# Cytoplasmic membrane proteins of Streptococcus mutans NG8 wild type, Δsfp and ΔsrtA strains

Cytoplasmic membranes were prepared from protoplasts of Streptococcus mutans NG8 and two single-gene deletion mutants grown to stationary phase in a chemically defined streptococcal medium. Sortase A (SrtA) cleaves surface proteins at an LPXTG motif and anchors them covalently to cell-wall peptidoglycan. Sfp is a 4′-phosphopantetheinyl transferase that activates the carrier proteins of nonribosomal peptide and polyketide synthases. The same cultures also supplied extracellular membrane vesicles for comparison.

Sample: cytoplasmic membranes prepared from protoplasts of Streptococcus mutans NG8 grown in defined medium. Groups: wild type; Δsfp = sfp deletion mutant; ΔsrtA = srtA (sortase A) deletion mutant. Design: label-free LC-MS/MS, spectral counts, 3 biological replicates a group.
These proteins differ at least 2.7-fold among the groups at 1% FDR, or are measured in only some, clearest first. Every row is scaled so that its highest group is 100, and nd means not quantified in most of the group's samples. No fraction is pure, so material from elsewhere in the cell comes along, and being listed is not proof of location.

  IGS65_004350, Adhesin [A0AAX1K4J4]  wild type = 100, Δsfp = 90, ΔsrtA = 6
  spaP, Surface protein adhesin [C9E3B4]  wild type = 6, Δsfp = 47, ΔsrtA = 100
  IGS65_002255, 5'-nucleotidase C-terminal domain-containing protein [A0AAX1K3E7]  wild type = 6, Δsfp = 61, ΔsrtA = 100
  IGS65_006010, ABC transporter ATP-binding protein [A0AAX1K0F5]  wild type = 49, Δsfp = 12, ΔsrtA = 100
  gbpA, Glucan-binding protein A [A0A060N4E7]  wild type = 13, Δsfp = 71, ΔsrtA = 100
  IGS65_009160, Single-stranded DNA-binding protein [A0AAX1K2T1]  wild type = 15, Δsfp = 100, ΔsrtA = 57
  IGS65_006950, Glycoside hydrolase family 68 protein [A0AAX1K1J3]  wild type = 17, Δsfp = 100, ΔsrtA = 88
  IGS65_003630, dextransucrase [A0AAX1K4K3]  wild type = 16, Δsfp = 65, ΔsrtA = 100
  IGS65_000180, Diaminopimelate decarboxylase [A0AAX1K2E6]  wild type = 60, Δsfp = 17, ΔsrtA = 100
  IGS65_007010, Dextranase [A0AAX1K1K9]  wild type = 22, Δsfp = 68, ΔsrtA = 100
  IGS65_003205, dextransucrase [A0AAX1K432]  wild type = 22, Δsfp = 77, ΔsrtA = 100
  atlA, Lysozyme [A0A024F995]  wild type = 23, Δsfp = 100, ΔsrtA = 87
  IGS65_004940, GBS Bsp-like repeat-containing protein [A0AAX1K053]  wild type = 22, Δsfp = 62, ΔsrtA = 100
  IGS65_006225, TIGR00266 family protein [A0AAX1K0N3]  wild type = 23, Δsfp = 70, ΔsrtA = 100
  A0A0E4BYQ9, DUF1002 domain-containing protein  wild type = 27, Δsfp = 43, ΔsrtA = 100
  IGS65_006955, ATP-dependent Clp protease ATP-binding subunit [A0AAX1K1P5]  wild type = 89, Δsfp = 29, ΔsrtA = 100

The surface adhesin SpaP (antigen I/II) and dextranase, both LPXTG-anchored proteins, peak in ΔsrtA membranes, consistent with sortase substrates staying on the membrane when they cannot be moved to the cell wall; glucan-binding protein A and dextransucrases follow the same pattern. A separate adhesin instead falls sharply in ΔsrtA. Each mutant is a single strain, and membrane preparations can carry some cell-wall-associated and secreted proteins.